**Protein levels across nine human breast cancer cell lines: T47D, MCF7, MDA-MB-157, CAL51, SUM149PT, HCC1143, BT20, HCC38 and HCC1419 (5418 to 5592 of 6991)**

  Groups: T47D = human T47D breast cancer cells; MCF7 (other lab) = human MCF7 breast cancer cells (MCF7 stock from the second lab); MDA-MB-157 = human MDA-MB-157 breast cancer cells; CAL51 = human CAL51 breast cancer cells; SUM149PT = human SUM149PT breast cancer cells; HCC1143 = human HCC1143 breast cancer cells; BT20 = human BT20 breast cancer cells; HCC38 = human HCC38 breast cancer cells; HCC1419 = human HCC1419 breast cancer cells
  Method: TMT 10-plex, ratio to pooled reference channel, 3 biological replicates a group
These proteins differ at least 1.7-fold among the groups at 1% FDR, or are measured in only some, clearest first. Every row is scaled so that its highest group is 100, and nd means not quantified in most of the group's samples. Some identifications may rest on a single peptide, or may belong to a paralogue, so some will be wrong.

| symbol | T47D | MCF7 (other lab) | MDA-MB-157 | CAL51 | SUM149PT | HCC1143 | BT20 | HCC38 | HCC1419 |
| --- | --- | --- | --- | --- | --- | --- | --- | --- | --- |
| GALE | 93 | 57 | 65 | 77 | 100 | 70 | 87 | 81 | 62 |
| PDCD11 | 62 | 72 | 68 | 100 | 61 | 62 | 55 | 65 | 58 |
| RBAK | 61 | 100 | 54 | 82 | 62 | 49 | 63 | 36 | 66 |
| CDK1 | 100 | 62 | 61 | 73 | 65 | 81 | 74 | 74 | 55 |
| PCYOX1 | 55 | 71 | 67 | 55 | 61 | 63 | 67 | 61 | 100 |
| AIRIM | 66 | 51 | 54 | 84 | 100 | 58 | 55 | 84 | 69 |
| ZNF507 | 50 | 77 | 84 | 100 | 63 | 76 | 79 | 72 | 62 |
| UBA6 | 63 | 56 | 66 | 66 | 87 | 73 | 86 | 88 | 100 |
| ATP5PD | 100 | 77 | 65 | 84 | 73 | 67 | 55 | 68 | 89 |
| PTPN9 | 51 | 92 | 100 | 100 | 91 | 80 | 100 | 73 | 70 |
| KBTBD2 | 67 | 80 | 56 | 64 | 64 | 51 | 100 | 50 | 49 |
| RNF123 | 74 | 61 | 57 | 48 | 55 | 57 | 64 | 57 | 100 |
| FXN | 68 | 84 | 93 | 99 | 88 | 63 | 71 | 100 | 53 |
| ARL4A | 38 | 86 | 100 | 96 | 46 | 58 | 79 | 64 | 55 |
| HSPA9 | 93 | 87 | 69 | 88 | 73 | 57 | 59 | 73 | 100 |
| NDUFB7 | 61 | 82 | 71 | 79 | 75 | 71 | 52 | 63 | 100 |
| LRRC1 | 78 | 72 | 69 | 65 | 83 | 54 | 66 | 54 | 100 |
| SCAF1 | 72 | 82 | 55 | 82 | 77 | 98 | 100 | 80 | 67 |
| C19orf53 | 89 | 77 | 96 | 100 | 77 | 71 | 55 | 65 | 78 |
| SHMT2 | 100 | 67 | 62 | 61 | 60 | 73 | 55 | 65 | 79 |
| CEP192 | 64 | 55 | 91 | 96 | 100 | 78 | 82 | 97 | 63 |
| PARG | 100 | 57 | 66 | 77 | 65 | 80 | 62 | 88 | 58 |
| RPUSD3 | 62 | 56 | 65 | 67 | 59 | 100 | 52 | 63 | 59 |
| NR2F6 | 86 | 71 | 63 | 83 | 61 | 74 | 88 | 49 | 100 |
| TET2 | 56 | 100 | 59 | 87 | 59 | 59 | 53 | 54 | 63 |
| DYNLT1 | 85 | 48 | 99 | 60 | 68 | 94 | 91 | 88 | 100 |
| MYH11 | 33 | 25 | 21 | 44 | 60 | 94 | 100 | 58 | 67 |
| MTIF3 | 100 | 89 | 55 | 66 | 58 | 60 | 70 | 50 | 95 |
| GINS1 | 67 | 76 | 58 | 80 | 100 | 77 | 62 | 96 | 44 |
| UNC45A | 73 | 100 | 58 | 56 | 69 | 61 | 82 | 63 | 76 |
| ZDHHC20 | 52 | 99 | 52 | 75 | 100 | 67 | 74 | 91 | 74 |
| CAD | 55 | 69 | 87 | 100 | 62 | 70 | 81 | 71 | 67 |
| BMPR1A | 75 | 56 | 58 | 100 | 66 | 62 | 47 | 74 | 51 |
| LARP1 | 89 | 85 | 100 | 83 | 82 | 66 | 71 | 63 | 56 |
| DTWD2 | 93 | 100 | 55 | 62 | 67 | 48 | 63 | 57 | 56 |
| AMMECR1L | 53 | 65 | 74 | 100 | 86 | 67 | 97 | 76 | 59 |
| MAPKAPK2 | 76 | 82 | 100 | 62 | 85 | 57 | 69 | 51 | 67 |
| PTTG1 | 53 | 37 | 64 | 50 | 100 | 51 | 51 | 40 | 30 |
| GNB1L | 46 | 51 | 47 | 52 | 56 | 92 | 51 | 100 | 58 |
| HSP90B1 | 72 | 64 | 78 | 89 | 64 | 66 | 72 | 100 | 56 |
| CD99L2 | 42 | 63 | 85 | 100 | 68 | 56 | 73 | 71 | 40 |
| NDUFS7 | 80 | 74 | 80 | 77 | 87 | 59 | 59 | 57 | 100 |
| UTP20 | 57 | 65 | 60 | 100 | 72 | 61 | 70 | 80 | 56 |
| SENP6 | 60 | 85 | 78 | 100 | 72 | 66 | 68 | 56 | 76 |
| STAM2 | 84 | 100 | 72 | 70 | 57 | 63 | 58 | 73 | 91 |
| NDUFV2 | 72 | 79 | 71 | 77 | 78 | 68 | 55 | 67 | 100 |
| HMGXB3 | 59 | 69 | 99 | 84 | 100 | 60 | 73 | 64 | 56 |
| MTX3 | 100 | 82 | 54 | 68 | 50 | 52 | 64 | 53 | 84 |
| DIS3L | 49 | 66 | 50 | 100 | 67 | 65 | 55 | 66 | 50 |
| MAZ | 55 | 93 | 55 | 100 | 54 | 83 | 58 | 49 | 64 |
| TIMP3 | 27 | 76 | 100 | 33 | 37 | 63 | 31 | 98 | 34 |
| POLL | 100 | 74 | 54 | 53 | 45 | 64 | 43 | 49 | 61 |
| ANKS6 | 16 | 41 | 100 | 86 | 69 | 42 | 55 | 58 | 82 |
| FHIT | 99 | 37 | 33 | 50 | 35 | 49 | 49 | 27 | 100 |
| MAVS | 56 | 100 | 69 | 57 | 74 | 69 | 56 | 68 | 80 |
| SNX14 | 78 | 76 | 100 | 79 | 66 | 57 | 68 | 55 | 88 |
| BICD1 | 49 | 65 | 67 | 97 | 81 | 74 | 91 | 100 | 58 |
| MYSM1 | 56 | 65 | 79 | 100 | 64 | 76 | 64 | 45 | 58 |
| MBTD1 | 66 | 100 | 64 | 76 | 74 | 70 | 49 | 50 | 69 |
| PARP9 | 63 | 64 | 56 | 67 | 54 | 52 | 100 | 76 | 61 |
| DNAAF2 | 63 | 68 | 55 | 81 | 100 | 57 | 64 | 75 | 61 |
| DDX10 | 88 | 73 | 78 | 100 | 68 | 65 | 91 | 91 | 56 |
| BOD1 | 87 | 96 | 100 | 96 | 48 | 50 | 59 | 63 | 52 |
| GLRX5 | 76 | 98 | 100 | 86 | 67 | 81 | 52 | 87 | 82 |
| APBA2 | 45 | 45 | 100 | 48 | 92 | 47 | 63 | 61 | 46 |
| BAK1 | 58 | 60 | 96 | 49 | 80 | 70 | 62 | 63 | 100 |
| GK | 100 | 57 | 76 | 65 | 73 | 58 | 57 | 54 | 98 |
| SECTM1 | 35 | 24 | 40 | 22 | 100 | 40 | 43 | 39 | 29 |
| GBF1 | 100 | 68 | 77 | 68 | 58 | 62 | 55 | 65 | 69 |
| CNNM3 | 100 | 75 | 67 | 71 | 59 | 72 | 63 | 52 | 80 |
| ERI1 | 68 | 61 | 58 | 100 | 73 | 72 | 68 | 100 | 51 |
| SVIP | 100 | 62 | 39 | 55 | 78 | 79 | 72 | 74 | 46 |
| DBI | 78 | 89 | 58 | 57 | 63 | 66 | 77 | 70 | 100 |
| SAMD1 | 46 | 100 | 65 | 79 | 75 | 61 | 66 | 50 | 59 |
| PSMG2 | 85 | 75 | 100 | 78 | 93 | 66 | 92 | 76 | 51 |
| RBMXL1 | 100 | 62 | 71 | 50 | 74 | 61 | 65 | 78 | 93 |
| PIGQ | 83 | 76 | 61 | 54 | 45 | 47 | 56 | 69 | 100 |
| NTHL1 | 100 | 84 | 49 | 76 | 62 | 57 | 53 | 51 | 88 |
| BRI3BP | 69 | 100 | 47 | 68 | 61 | 63 | 72 | 53 | 78 |
| DCAF15 | 58 | 100 | 60 | 95 | 83 | 59 | 57 | 72 | 50 |
| AP4E1 | 57 | 100 | 70 | 58 | 71 | 55 | 77 | 56 | 61 |
| BANF1 | 100 | 88 | 61 | 69 | 61 | 68 | 57 | 74 | 71 |
| SAP30BP | 70 | 100 | 79 | 72 | 68 | 71 | 52 | 60 | 57 |
| TPP2 | 71 | 57 | 100 | 91 | 61 | 81 | 70 | 83 | 72 |
| DIS3L2 | 65 | 56 | 75 | 66 | 56 | 66 | 70 | 100 | 60 |
| CRISPLD2 | 45 | 48 | 90 | 39 | 48 | 54 | 100 | 100 | 47 |
| ACO2 | 80 | 76 | 90 | 65 | 66 | 76 | 57 | 58 | 100 |
| CHCHD10 | 68 | 38 | 46 | 85 | 61 | 100 | 63 | 88 | 37 |
| VAMP7 | 57 | 72 | 100 | 56 | 79 | 73 | 84 | 77 | 73 |
| PGP | 87 | 95 | 77 | 100 | 65 | 56 | 84 | 81 | 83 |
| ZNF12 | 53 | 100 | 42 | 63 | 46 | 36 | 64 | 40 | 58 |
| RAD51 | 76 | 63 | 64 | 89 | 100 | 81 | 87 | 85 | 53 |
| IMPDH2 | 93 | 72 | 72 | 100 | 75 | 81 | 56 | 82 | 65 |
| RUVBL2 | 83 | 67 | 60 | 71 | 57 | 81 | 92 | 100 | 61 |
| PRMT5 | 54 | 80 | 77 | 100 | 76 | 78 | 84 | 72 | 70 |
| XPO7 | 77 | 67 | 56 | 71 | 72 | 63 | 100 | 73 | 89 |
| MTREX | 90 | 80 | 68 | 100 | 71 | 68 | 67 | 97 | 57 |
| APOE | 100 | 35 | 50 | 65 | 34 | 49 | 39 | 54 | 37 |
| CENPQ | 62 | 87 | 71 | 89 | 100 | 88 | 63 | 55 | 55 |
| ZBTB7A | 55 | 100 | 50 | 51 | 63 | 61 | 74 | 58 | 98 |
| THSD4 | 100 | 75 | 55 | 38 | 54 | 47 | 68 | 47 | 98 |
| ARPC5 | 69 | 77 | 100 | 77 | 81 | 97 | 97 | 90 | 57 |
| YRDC | 56 | 65 | 97 | 72 | 100 | 58 | 61 | 79 | 56 |
| NUS1 | 56 | 62 | 61 | 73 | 100 | 46 | 69 | 45 | 72 |
| SBF2 | 62 | 57 | 84 | 74 | 60 | 100 | 75 | 68 | 88 |
| GPBP1 | 100 | 64 | 64 | 71 | 66 | 54 | 45 | 64 | 52 |
| SETDB1 | 85 | 100 | 56 | 77 | 67 | 64 | 69 | 65 | 62 |
| RAD54L | 42 | 65 | 98 | 100 | 88 | 71 | 62 | 42 | 49 |
| ATIC | 82 | 100 | 77 | 81 | 64 | 57 | 66 | 94 | 73 |
| ACBD6 | 100 | 61 | 96 | 76 | 88 | 52 | 83 | 78 | 51 |
| TBCA | 83 | 100 | 85 | 85 | 57 | 61 | 64 | 66 | 63 |
| VBP1 | 58 | 66 | 84 | 57 | 100 | 63 | 85 | 79 | 63 |
| DPF3 | 14 | 95 | 32 | 21 | 16 | 37 | 100 | 31 | 22 |
| LYSMD2 | 51 | 49 | 71 | 51 | 56 | 63 | 100 | 60 | 76 |
| PIAS1 | 59 | 59 | 63 | 100 | 71 | 72 | 70 | 49 | 59 |
| ELP2 | 90 | 100 | 63 | 89 | 75 | 78 | 57 | 97 | 72 |
| TNFRSF10D | 35 | 35 | 52 | 100 | 38 | 64 | 31 | 64 | 38 |
| RNASEH2A | 87 | 92 | 80 | 89 | 97 | 94 | 51 | 100 | 59 |
| KIF1C | 62 | 59 | 66 | 69 | 69 | 62 | 88 | 57 | 100 |
| KCTD15 | 80 | 69 | 100 | 99 | 53 | 72 | 88 | 52 | 99 |
| ELOVL5 | 53 | 67 | 100 | 59 | 62 | 70 | 47 | 75 | 78 |
| RAPGEF2 | 48 | 52 | 93 | 62 | 82 | 66 | 100 | 70 | 95 |
| SMG8 | 64 | 100 | 63 | 58 | 55 | 73 | 57 | 69 | 70 |
| PRELID3B | 53 | 100 | 58 | 52 | 91 | 52 | 52 | 53 | 60 |
| CREM | 34 | 51 | 52 | 48 | 61 | 97 | 67 | 64 | 100 |
| SMC5 | 67 | 100 | 67 | 97 | 92 | 75 | 71 | 68 | 55 |
| ANKRD17 | 60 | 56 | 64 | 76 | 100 | 59 | 70 | 69 | 73 |
| ATP6V0A2 | 58 | 82 | 62 | 100 | 77 | 57 | 52 | 74 | 74 |
| SMG6 | 57 | 82 | 77 | 97 | 73 | 79 | 84 | 66 | 100 |
| EFR3B | 48 | 95 | 100 | 83 | 56 | 59 | 56 | 50 | 88 |
| POLR1B | 63 | 61 | 66 | 100 | 69 | 55 | 75 | 72 | 61 |
| TMEM35B | 43 | 44 | 39 | 51 | 100 | 40 | 54 | 54 | 37 |
| TTC39C | 58 | 70 | 70 | 74 | 73 | 62 | 51 | 100 | 99 |
| CAPZA2 | 66 | 81 | 93 | 100 | 79 | 69 | 58 | 58 | 69 |
| ZNF286B | 50 | 42 | 65 | 40 | 42 | 37 | 40 | 41 | 100 |
| PSMA5 | 63 | 77 | 68 | 64 | 81 | 56 | 100 | 92 | 70 |
| SNX19 | 78 | 55 | 90 | 71 | 100 | 53 | 64 | 49 | 91 |
| FLAD1 | 100 | 62 | 67 | 53 | 67 | 61 | 87 | 61 | 63 |
| YPEL5 | 60 | 54 | 81 | 51 | 75 | 57 | 88 | 70 | 100 |
| NTMT1 | 77 | 99 | 64 | 100 | 83 | 79 | 84 | 73 | 56 |
| OTUD5 | 76 | 53 | 64 | 74 | 100 | 55 | 64 | 53 | 48 |
| ZHX3 | 83 | 100 | 79 | 53 | 53 | 60 | 88 | 72 | 95 |
| ZXDC | 62 | 70 | 40 | 75 | 48 | 53 | 100 | 61 | 63 |
| UBAC2 | 73 | 52 | 94 | 81 | 70 | 57 | 64 | 100 | 81 |
| POTEI | 58 | 71 | 100 | 73 | 85 | 67 | 98 | 67 | 57 |
| TMEM39A | 56 | 64 | 51 | 65 | 69 | 79 | 84 | 100 | 66 |
| ATP6V1G1 | 100 | 56 | 48 | 59 | 74 | 65 | 61 | 78 | 100 |
| CLTA | 83 | 87 | 100 | 82 | 61 | 70 | 56 | 78 | 70 |
| MAPK15 | 59 | 64 | 60 | 62 | 58 | 84 | 62 | 100 | 94 |
| TMOD3 | 56 | 78 | 61 | 68 | 76 | 82 | 100 | 65 | 69 |
| PMS1 | 78 | 81 | 91 | 55 | 89 | 82 | 100 | 96 | 63 |
| STT3B | 68 | 100 | 96 | 94 | 69 | 90 | 70 | 54 | 87 |
| CRADD | 100 | 65 | 64 | 60 | 57 | 41 | 53 | 36 | 78 |
| TP53RK | 57 | 58 | 85 | 64 | 72 | 62 | 100 | 70 | 78 |
| TFB1M | 82 | 54 | 66 | 88 | 59 | 100 | 58 | 90 | 80 |
| DUS1L | 60 | 75 | 100 | 66 | 77 | 68 | 54 | 55 | 65 |
| CSNK2A2 | 56 | 56 | 70 | 67 | 100 | 64 | 85 | 83 | 58 |
| TPCN2 | 81 | 67 | 51 | 43 | 75 | 100 | 70 | 87 | 63 |
| SLC30A6 | 74 | 69 | 68 | 60 | 43 | 45 | 65 | 54 | 100 |
| NAT8L | 37 | 64 | 66 | 100 | 60 | 64 | 95 | 35 | 84 |
| WDFY3 | 66 | 61 | 69 | 68 | 56 | 74 | 76 | 56 | 100 |
| ESPN | 79 | 100 | 55 | 41 | 46 | 53 | 40 | 53 | 57 |
| COA1 | 100 | 78 | 99 | 77 | 76 | 76 | 62 | 50 | 98 |
| GORASP2 | 64 | 78 | 68 | 61 | 70 | 51 | 81 | 74 | 100 |
| ZFP62 | 74 | 87 | 59 | 64 | 49 | 100 | 68 | 50 | 71 |
| SDF4 | 70 | 75 | 100 | 67 | 55 | 63 | 55 | 65 | 71 |
| ERBIN | 64 | 68 | 90 | 81 | 58 | 79 | 72 | 100 | 60 |
| PAM | 92 | 75 | 93 | 71 | 95 | 99 | 71 | 100 | 50 |
| SEMA3A | 30 | 32 | 93 | 29 | 100 | 33 | 29 | 32 | 46 |
| H2AX | 93 | 100 | 56 | 79 | 87 | 60 | 71 | 72 | 58 |
| RHBDD3 | 47 | 64 | 51 | 67 | 48 | 60 | 68 | 44 | 100 |
| RAB13 | 100 | 63 | 72 | 56 | 65 | 74 | 54 | 74 | 69 |
| FSAF1 | 63 | 72 | 66 | 88 | 100 | 63 | 73 | 72 | 55 |
| PDCD10 | 77 | 73 | 62 | 57 | 82 | 86 | 100 | 94 | 78 |
| CEP128 | 58 | 55 | 100 | 61 | 76 | 71 | 69 | 62 | 49 |